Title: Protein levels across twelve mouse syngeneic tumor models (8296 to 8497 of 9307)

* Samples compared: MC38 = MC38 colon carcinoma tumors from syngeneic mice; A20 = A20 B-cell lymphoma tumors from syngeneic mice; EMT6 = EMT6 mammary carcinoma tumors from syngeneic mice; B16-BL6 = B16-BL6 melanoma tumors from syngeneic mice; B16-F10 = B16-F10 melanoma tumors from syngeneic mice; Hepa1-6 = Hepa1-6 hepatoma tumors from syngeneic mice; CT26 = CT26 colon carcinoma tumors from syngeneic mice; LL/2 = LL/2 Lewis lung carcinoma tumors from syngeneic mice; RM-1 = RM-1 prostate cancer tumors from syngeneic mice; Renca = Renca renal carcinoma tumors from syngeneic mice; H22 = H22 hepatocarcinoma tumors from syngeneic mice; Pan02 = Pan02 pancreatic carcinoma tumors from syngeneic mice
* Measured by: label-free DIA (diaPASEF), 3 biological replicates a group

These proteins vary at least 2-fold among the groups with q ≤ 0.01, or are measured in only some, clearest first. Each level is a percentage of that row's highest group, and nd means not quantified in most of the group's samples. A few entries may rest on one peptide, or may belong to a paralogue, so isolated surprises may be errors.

gene,name,MC38,A20,EMT6,B16-BL6,B16-F10,Hepa1-6,CT26,LL/2,RM-1,Renca,H22,Pan02
Nif3l1,NIF3-like protein 1,86,46,60,58,63,100,82,73,58,91,73,63
Taf3,Transcription initiation factor TFIID subunit 3,58,82,56,78,77,67,59,62,100,56,75,34
Kif18a,Kinesin-like protein KIF18A,55,86,39,58,64,53,100,57,53,52,40,34
Dlst,"Dihydrolipoyllysine-residue succinyltransferase component of 2-oxoglutarate dehydrogenase complex, mitochondrial",42,49,62,64,100,42,75,54,63,79,76,53
H4c1,Histone H4,37,36,50,34,41,49,46,27,35,40,100,46
Amot,Angiomotin,51,nd,77,53,46,91,100,43,79,nd,87,60
Nr2c1,Nuclear receptor subfamily 2 group C member 1,55,49,49,89,76,100,70,65,84,50,41,51
Gemin2,Gem-associated protein 2,51,50,52,66,58,44,67,100,64,70,77,49
Plcl1,Inactive phospholipase C-like protein 1,43,21,33,nd,nd,46,23,27,31,31,23,100
Mlxip,MLX-interacting protein,44,82,40,53,52,100,43,39,84,66,100,39
E2f7,Transcription factor E2F7,nd,100,nd,nd,nd,nd,56,29,30,nd,nd,nd
Eef1akmt1,EEF1A lysine methyltransferase 1,65,82,90,66,47,57,100,75,71,74,100,91
Adamts12,A disintegrin and metalloproteinase with thrombospondin motifs 12,nd,nd,56,53,74,76,30,21,nd,nd,25,100
Ints5,Integrator complex subunit 5,48,95,63,68,87,77,78,75,100,72,62,66
Pak3,Serine/threonine-protein kinase PAK 3,nd,nd,nd,nd,21,nd,100,nd,nd,nd,nd,16
Mybph,Myosin-binding protein H,nd,nd,13,nd,nd,63,nd,nd,77,nd,57,100
Rps18,Small ribosomal subunit protein uS13,100,64,67,47,47,100,73,83,96,59,53,70
Mrpl57,Large ribosomal subunit protein mL63,51,86,41,100,99,66,80,80,82,86,52,58
Vmac,Vimentin-type intermediate filament-associated coiled-coil protein,50,41,99,55,36,100,52,64,51,64,83,95
Szt2,KICSTOR complex protein SZT2,57,100,66,47,69,46,68,58,51,56,57,51
Gna15,Guanine nucleotide-binding protein subunit alpha-15,77,24,50,nd,nd,42,31,52,17,61,37,100
Golph3l,Golgi phosphoprotein 3-like,47,81,54,63,85,59,73,66,93,100,54,68
Ap2s1,AP-2 complex subunit sigma,84,41,87,57,56,54,68,60,67,80,67,100
Mphosph8,M-phase phosphoprotein 8,65,100,55,59,68,61,49,44,84,64,70,56
Mtatp8,ATP synthase F(0) complex subunit 8,55,69,47,100,99,45,56,44,43,70,60,52
Tmem256,Transmembrane protein 256,32,65,69,51,55,54,67,53,38,91,100,76
Il3ra,Interleukin-3 receptor subunit alpha,55,69,49,29,77,63,30,29,76,46,68,100
Aen,Apoptosis-enhancing nuclease,100,75,84,51,40,49,49,33,50,60,75,34
Bace1,Beta-secretase 1,37,54,89,49,44,38,38,38,48,36,39,100
Map2,Microtubule-associated protein 2,nd,nd,49,77,21,100,nd,nd,18,nd,nd,nd
Tm9sf4,Transmembrane 9 superfamily member 4,56,51,54,58,100,54,48,50,62,92,49,43
Ogfod2,2-oxoglutarate and iron-dependent oxygenase domain-containing protein 2,49,43,26,100,57,52,48,29,28,65,60,62
Inpp5j,"Phosphatidylinositol 4,5-bisphosphate 5-phosphatase A",nd,nd,nd,nd,nd,45,nd,27,nd,100,14,30
Skp1,S-phase kinase-associated protein 1,62,52,53,84,48,100,63,76,90,59,77,79
Zmat5,Zinc finger matrin-type protein 5,52,100,50,50,66,47,63,73,71,36,43,56
Fmo5,Flavin-containing monooxygenase 5,58,65,83,43,55,45,53,75,59,73,63,100
Zng1,Zinc-regulated GTPase metalloprotein activator 1,83,94,77,100,68,95,57,60,68,48,96,58
Lama3,Laminin subunit alpha-3,46,39,67,62,52,100,57,53,35,67,80,46
Jakmip1,Janus kinase and microtubule-interacting protein 1,nd,100,nd,nd,nd,nd,nd,nd,nd,nd,nd,16
Dolk,Dolichol kinase,74,36,42,53,100,36,41,63,56,76,33,74
F8a1,40-kDa huntingtin-associated protein,71,70,54,77,86,61,78,83,47,91,100,88
Nup214,Nuclear pore complex protein Nup214,58,100,51,62,85,67,64,59,66,59,77,50
Zfand2b,AN1-type zinc finger protein 2B,93,54,44,57,45,100,69,74,50,96,96,67
Mul1,Mitochondrial ubiquitin ligase activator of NFKB 1,69,58,51,68,100,39,66,72,75,81,68,61
Hace1,E3 ubiquitin-protein ligase HACE1,82,49,69,74,69,84,61,58,65,100,43,61
P01654,Ig kappa chain V-III region PC 2880/PC 1229,31,nd,51,13,14,100,30,37,26,31,28,70
Rasgrp1,RAS guanyl-releasing protein 1,19,64,nd,89,100,34,nd,43,32,nd,nd,36
Fam53b,Protein FAM53B,nd,37,17,68,100,nd,nd,nd,nd,30,nd,nd
Crybg3,Beta/gamma crystallin domain-containing protein 3,63,37,43,60,44,63,66,61,68,100,41,58
Itpripl2,"Inositol 1,4,5-trisphosphate receptor-interacting protein-like 2",86,nd,73,73,63,79,50,58,100,34,39,90
Med30,Mediator of RNA polymerase II transcription subunit 30,73,100,60,64,55,49,71,48,51,59,97,59
Haus5,HAUS augmin-like complex subunit 5,69,100,55,82,81,52,72,65,56,65,72,49
Dnajb14,DnaJ homolog subfamily B member 14,77,57,40,96,100,36,69,86,74,60,88,85
Zfp1,Zinc finger protein 1,40,100,16,28,30,46,24,20,20,nd,47,34
Homer2,Homer protein homolog 2,nd,84,49,86,nd,100,nd,42,31,nd,85,nd
Pigm,"GPI alpha-1,4-mannosyltransferase I, catalytic subunit",50,100,37,57,68,34,49,69,50,61,39,46
Slc44a2,Choline transporter-like protein 2,47,100,88,66,100,37,51,58,66,88,73,58
Pfdn6,Prefoldin subunit 6,57,66,74,61,45,62,73,55,65,73,100,55
Cenpw,Centromere protein W,77,100,70,23,nd,40,88,65,28,21,45,41
S100pbp,S100P-binding protein,24,58,51,45,33,58,39,27,100,47,39,41
Has1,Hyaluronan synthase 1,32,52,64,39,43,59,53,44,47,49,100,60
Siva1,Apoptosis regulatory protein Siva,41,70,32,49,44,39,100,46,75,79,65,57
Dusp12,Dual specificity protein phosphatase 12,74,49,88,58,60,100,58,71,49,63,97,73
Znf768,Zinc finger protein 768,88,nd,62,100,97,78,60,50,83,31,61,75
Ss18,Protein SSXT,30,86,100,73,69,31,51,50,60,99,66,48
Kdelr1,ER lumen protein-retaining receptor 1,49,39,100,19,66,36,44,48,61,49,73,62
Rhobtb3,Rho-related BTB domain-containing protein 3,53,58,99,75,71,41,100,61,53,40,57,82
Cltc,Clathrin heavy chain 1,93,48,83,89,76,75,66,75,74,100,87,78
Clic3,Chloride intracellular channel protein 3,nd,nd,nd,nd,nd,100,nd,nd,nd,24,nd,nd
Ube2o,(E3-independent) E2 ubiquitin-conjugating enzyme UBE2O,88,78,78,66,65,54,49,70,84,66,100,60
Nr1h2,Oxysterols receptor LXR-beta,70,100,36,20,31,60,48,45,44,15,17,41
Epc1,Enhancer of polycomb homolog 1,43,100,46,58,59,48,53,52,74,49,40,59
Glg1,Golgi apparatus protein 1,74,67,65,75,100,55,54,44,43,78,55,58
Gzf1,GDNF-inducible zinc finger protein 1,45,43,52,63,68,60,67,64,100,49,66,43
Cep57,Centrosomal protein of 57 kDa,33,11,72,91,81,100,nd,nd,nd,nd,92,nd
Klrg1,Killer cell lectin-like receptor subfamily G member 1,39,21,nd,nd,nd,nd,83,13,100,nd,nd,55
Nudt1,Oxidized purine nucleoside triphosphate hydrolase,54,100,43,45,53,95,65,30,39,68,53,37
Hacd1,Very-long-chain (3R)-3-hydroxyacyl-CoA dehydratase 1,nd,nd,18,nd,23,nd,30,nd,80,51,45,100
Ckap5,Cytoskeleton-associated protein 5,81,78,76,61,47,62,70,86,87,80,100,69
Cdh10,Cadherin-10,nd,nd,nd,nd,22,100,nd,nd,nd,nd,nd,nd
Lin7c,Protein lin-7 homolog C,69,66,76,100,93,81,72,62,92,63,48,73
Slmap,Sarcolemmal membrane-associated protein,81,68,63,74,100,99,67,73,82,49,61,67
Ppp6r2,Serine/threonine-protein phosphatase 6 regulatory subunit 2,34,41,52,93,50,49,89,52,66,91,53,100
Actr5,Actin-related protein 5,66,100,54,50,59,86,79,64,88,67,69,64
Eif3k,Eukaryotic translation initiation factor 3 subunit K,51,61,64,56,40,60,55,47,55,63,100,62
Cenpn,Centromere protein N,63,100,45,50,53,46,61,73,27,42,70,51
Actr6,Actin-related protein 6,88,100,64,47,64,75,96,58,71,61,59,71
Plxnb3,Plexin-B3,46,100,57,73,59,86,64,75,73,24,34,82
Itgae,Integrin alpha-E,62,42,nd,nd,80,55,43,38,39,67,12,100
Mllt10,Protein AF-10,94,100,46,52,60,40,49,69,51,68,99,46
Ist1,IST1 homolog,78,61,93,78,84,62,50,55,55,100,61,60
Lpar6,Lysophosphatidic acid receptor 6,80,29,98,48,62,64,78,52,46,72,39,100
Fitm2,Acyl-coenzyme A diphosphatase FITM2,64,43,64,96,100,30,67,60,74,54,51,75
Znf32,Zinc finger protein 32,45,27,34,91,100,51,43,30,32,25,41,40
Asb7,Ankyrin repeat and SOCS box protein 7,22,34,47,38,58,100,33,15,30,14,25,70
Ccdc88c,Protein Daple,57,73,42,68,61,41,35,62,49,100,66,50
Zdhhc18,Palmitoyltransferase ZDHHC18,45,100,93,60,34,48,51,50,75,96,68,65
Hhipl1,HHIP-like protein 1,20,100,30,16,25,14,nd,26,18,22,17,72
Cyb561d1,Probable transmembrane reductase CYB561D1,27,34,82,33,100,64,41,56,32,48,38,34
Nrbf2,Nuclear receptor-binding factor 2,74,88,73,59,41,74,49,86,51,100,70,64
Znf592,Zinc finger protein 592,55,80,51,71,98,94,63,49,100,48,69,53
Slc25a3,Solute carrier family 25 member 3,100,69,69,80,84,57,97,51,49,89,96,41
Gzmd,Granzyme D,33,35,45,29,nd,66,100,23,45,nd,79,44
Zzz3,ZZ-type zinc finger-containing protein 3,41,68,39,54,54,56,94,79,100,60,34,57
Naa50,N-alpha-acetyltransferase 50,94,93,76,66,47,80,64,82,74,78,100,60
Arg2,"Arginase-2, mitochondrial",31,100,99,nd,73,26,82,20,nd,82,84,32
Rabif,Guanine nucleotide exchange factor MSS4,98,73,69,97,89,85,94,100,44,77,67,84
Tgif1,Homeobox protein TGIF1,61,22,77,nd,nd,100,78,70,79,48,48,54
Hdac8,Histone deacetylase 8,54,73,91,68,43,46,78,68,82,62,50,100
Mmadhc,Cobalamin trafficking protein CblD,72,45,72,59,69,42,43,54,100,41,42,60
Ror1,Inactive tyrosine-protein kinase transmembrane receptor ROR1,34,40,100,nd,30,58,19,25,nd,nd,18,51
Naa60,N-alpha-acetyltransferase 60,68,44,20,62,100,27,36,26,24,88,15,69
Q8C708,Transmembrane protein C16orf54 homolog,31,100,48,nd,nd,66,81,54,57,59,32,49
Rasal1,RasGAP-activating-like protein 1,67,42,99,82,64,79,75,58,44,100,85,81
Znf518b,Zinc finger protein 518B,82,27,70,85,79,32,74,74,42,74,100,46
P03976,Ig kappa chain V-II region 17S29.1,nd,38,49,19,33,19,24,22,29,25,100,47
Cenpk,Centromere protein K,59,100,38,72,81,57,58,68,38,33,61,34
Igsf1,Immunoglobulin superfamily member 1,59,71,83,100,89,33,59,53,38,49,41,68
Dynlt2b,Dynein light chain Tctex-type protein 2B,67,77,100,59,42,41,72,59,55,50,86,72
Ddit3,DNA damage-inducible transcript 3 protein,33,100,nd,33,39,nd,78,25,27,53,nd,nd
Btnl9,Butyrophilin-like protein 9,43,40,45,46,100,29,35,50,44,39,nd,35
Ranbp1,Ran-specific GTPase-activating protein,75,100,63,60,36,65,65,80,84,78,51,64
Psmg1,Proteasome assembly chaperone 1,83,99,80,79,47,62,67,65,47,76,100,74
Tbrg1,Transforming growth factor beta regulator 1,89,94,69,99,92,79,74,100,90,50,48,55
Dusp6,Dual specificity protein phosphatase 6,nd,37,46,83,35,64,56,100,56,30,37,58
Ttf1,Transcription termination factor 1,50,93,80,49,60,84,80,83,82,88,100,54
Acadl,"Long-chain specific acyl-CoA dehydrogenase, mitochondrial",50,60,56,72,67,79,72,50,73,100,68,61
Slc39a1,Zinc transporter ZIP1,61,39,86,68,100,38,73,41,80,65,46,78
Zbtb1,Zinc finger and BTB domain-containing protein 1,57,100,57,64,99,52,64,79,88,50,48,87
Ror2,Tyrosine-protein kinase transmembrane receptor ROR2,nd,nd,58,37,21,26,nd,nd,24,nd,22,100
Rmdn1,Regulator of microtubule dynamics protein 1,54,100,44,50,79,53,55,55,57,46,71,63
Fbxo5,F-box only protein 5,39,91,48,60,41,46,46,52,48,39,100,65
Foxg1,Forkhead box protein G1,28,nd,nd,nd,nd,nd,29,nd,100,nd,17,nd
Cstf3,Cleavage stimulation factor subunit 3,52,74,52,49,51,72,62,52,100,52,59,56
St8sia4,"CMP-N-acetylneuraminate-poly-alpha-2,8-sialyltransferase",nd,100,61,nd,nd,nd,49,83,nd,39,57,20
Prdm10,PR domain zinc finger protein 10,55,100,60,73,66,75,65,79,75,48,68,43
Zcchc7,Zinc finger CCHC domain-containing protein 7,100,58,40,57,74,50,48,46,96,46,48,48
Fhad1,Forkhead-associated domain-containing protein 1,nd,39,33,nd,nd,nd,nd,100,16,12,nd,31
Abtb3,Ankyrin repeat- and BTB/POZ domain-containing protein 3,93,nd,61,nd,80,nd,57,100,35,nd,nd,34
Mrpl51,Large ribosomal subunit protein mL51,50,76,37,53,100,39,49,66,56,61,43,43
Eif4e,Eukaryotic translation initiation factor 4E,75,75,56,71,41,97,72,100,86,76,83,63
Talpid3,Protein TALPID3,99,70,68,77,83,26,49,76,58,72,100,59
Ahsp,Alpha-hemoglobin-stabilizing protein,34,28,68,41,100,22,51,32,15,27,16,nd
Sult2b1,Sulfotransferase 2B1,nd,nd,nd,nd,nd,90,nd,nd,nd,100,35,nd
Rubcnl,Protein associated with UVRAG as autophagy enhancer,nd,21,nd,nd,nd,57,44,31,nd,nd,100,nd
Nudt3,Diphosphoinositol polyphosphate phosphohydrolase 1,97,46,71,70,48,86,71,67,80,52,79,100
Wdr24,GATOR2 complex protein WDR24,49,87,60,74,100,65,75,63,67,78,54,56
Asxl1,Polycomb group protein ASXL1,43,36,100,nd,38,48,51,24,36,36,94,nd
Hmgb2,High mobility group protein B2,38,100,68,53,39,44,81,79,62,80,85,40
Camkmt,Calmodulin-lysine N-methyltransferase,55,nd,59,43,25,nd,83,100,42,nd,37,60
Pgap3,GPI-specific phospholipase A2-like PGAP3,47,59,52,73,73,46,45,55,100,89,22,47
Art3,Ecto-ADP-ribosyltransferase 3,56,85,42,88,100,87,25,75,32,77,58,64
Orai1,Calcium release-activated calcium channel protein 1,49,36,38,52,68,66,61,49,33,46,100,49
Zbtb43,Zinc finger and BTB domain-containing protein 43,44,100,42,49,78,71,49,38,50,42,66,30
Cdt1,DNA replication factor Cdt1,85,77,54,67,70,79,61,80,100,88,75,40
Znf414,Zinc finger protein 414,96,91,71,55,34,61,78,70,63,100,95,75
Scamp2,Secretory carrier-associated membrane protein 2,71,87,66,77,100,52,46,65,42,47,68,72
Yipf5,Protein YIPF5,81,42,83,71,61,44,85,67,70,67,54,100
Rbm14,RNA-binding protein 14,69,100,61,61,97,57,63,70,92,50,55,48
Cd69,Early activation antigen CD69,68,74,80,nd,nd,38,100,45,44,49,13,48
Znf568,Zinc finger protein 568,63,75,38,27,40,100,40,39,45,31,39,34
Glod5,Glyoxalase domain-containing protein 5,nd,nd,nd,nd,nd,14,100,8,nd,nd,nd,nd
Dock3,Dedicator of cytokinesis protein 3,56,34,82,74,62,68,37,41,31,56,75,100
Rap1a,Ras-related protein Rap-1A,63,72,100,61,65,46,79,79,62,56,51,69
Clk3,Dual specificity protein kinase CLK3,63,89,71,66,87,66,80,78,100,48,74,82
Myl11,Myosin regulatory light chain 11,nd,nd,39,21,15,66,nd,16,100,nd,36,94
Cdc14a,Dual specificity protein phosphatase CDC14A,53,100,29,nd,57,89,18,60,27,nd,36,30
Slc19a2,Thiamine transporter 1,43,56,38,91,78,53,100,83,60,32,57,30
Tdrd3,Tudor domain-containing protein 3,48,81,64,65,83,100,80,58,63,60,73,72
Kmt2a,Histone-lysine N-methyltransferase 2A,59,84,48,58,84,64,84,67,100,49,93,62
Zbtb7a,Zinc finger and BTB domain-containing protein 7A,74,80,61,45,44,95,80,91,91,96,100,63
Pde7a,"High affinity 3',5'-cyclic-AMP phosphodiesterase 7A",56,49,59,49,73,74,52,100,31,61,56,77
Ctdsp1,Carboxy-terminal domain RNA polymerase II polypeptide A small phosphatase 1,68,48,54,71,60,85,100,96,51,66,59,87
Camk4,Calcium/calmodulin-dependent protein kinase type IV,47,61,37,46,61,37,36,41,29,36,79,100
Tmem38a,Trimeric intracellular cation channel type A,nd,nd,9,nd,nd,23,nd,nd,32,nd,49,100
Etv4,ETS translocation variant 4,nd,nd,57,nd,nd,27,35,21,100,nd,15,nd
Cenpt,Centromere protein T,59,100,36,51,42,42,66,74,45,42,75,47
Dctn5,Dynactin subunit 5,73,50,100,68,48,72,79,59,57,81,79,80
Rplp2,Large ribosomal subunit protein P2,81,63,93,90,84,43,100,76,90,86,63,69
Lrrc45,Leucine-rich repeat-containing protein 45,66,100,40,27,61,79,52,60,68,84,56,94
Angptl6,Angiopoietin-related protein 6,100,71,80,66,54,20,49,65,62,57,27,50
Lin52,Protein lin-52 homolog,49,82,nd,53,30,43,43,27,24,30,100,36
Mfsd14b,Hippocampus abundant transcript-like protein 1,60,100,94,59,92,42,86,90,43,51,94,38
Maob,Amine oxidase [flavin-containing] B,26,86,68,24,34,58,40,39,27,40,89,100
Myo1a,Unconventional myosin-Ia,11,27,100,56,50,nd,nd,nd,28,83,38,nd
Med18,Mediator of RNA polymerase II transcription subunit 18,72,100,55,43,47,55,69,51,66,47,67,55
Wdcp,WD repeat and coiled-coil-containing protein,51,74,49,47,51,50,43,100,40,96,41,52
Zc3h12a,Endoribonuclease ZC3H12A,46,100,100,nd,40,60,54,57,77,29,99,72
Rpl17,Large ribosomal subunit protein uL22,73,60,69,47,43,49,65,63,100,57,50,69
Zfp120,Zinc finger protein 120,43,100,66,31,30,46,63,34,40,33,33,55
Cysrt1,Cysteine-rich tail protein 1,17,nd,100,60,54,nd,95,56,nd,64,nd,33
Eif3h,Eukaryotic translation initiation factor 3 subunit H,63,73,82,56,49,74,62,58,70,77,100,62
Yif1a,Protein YIF1A,63,41,100,60,42,64,67,66,92,54,45,87
Katnbl1,KATNB1-like protein 1,68,81,77,35,22,70,65,38,100,42,60,60
Ice1,Little elongation complex subunit 1,49,100,87,68,99,80,98,73,66,60,90,62
Klf12,Krueppel-like factor 12,54,nd,44,31,26,100,87,65,86,51,45,56
Nxt2,NTF2-related export protein 2,81,100,50,57,76,54,47,58,78,46,89,54
Cldn13,Claudin-13,nd,nd,41,41,100,nd,23,15,nd,39,nd,nd
Chst10,Carbohydrate sulfotransferase 10,nd,22,nd,nd,100,nd,nd,15,nd,nd,nd,nd
Dynlrb1,Dynein light chain roadblock-type 1,77,50,82,56,48,96,72,60,68,72,100,95
Q8K2W9,Uncharacterized protein C14orf93 homolog,18,100,46,33,31,39,57,52,28,42,55,52
Mtcl1,Microtubule cross-linking factor 1,33,55,64,39,29,39,67,42,70,70,45,100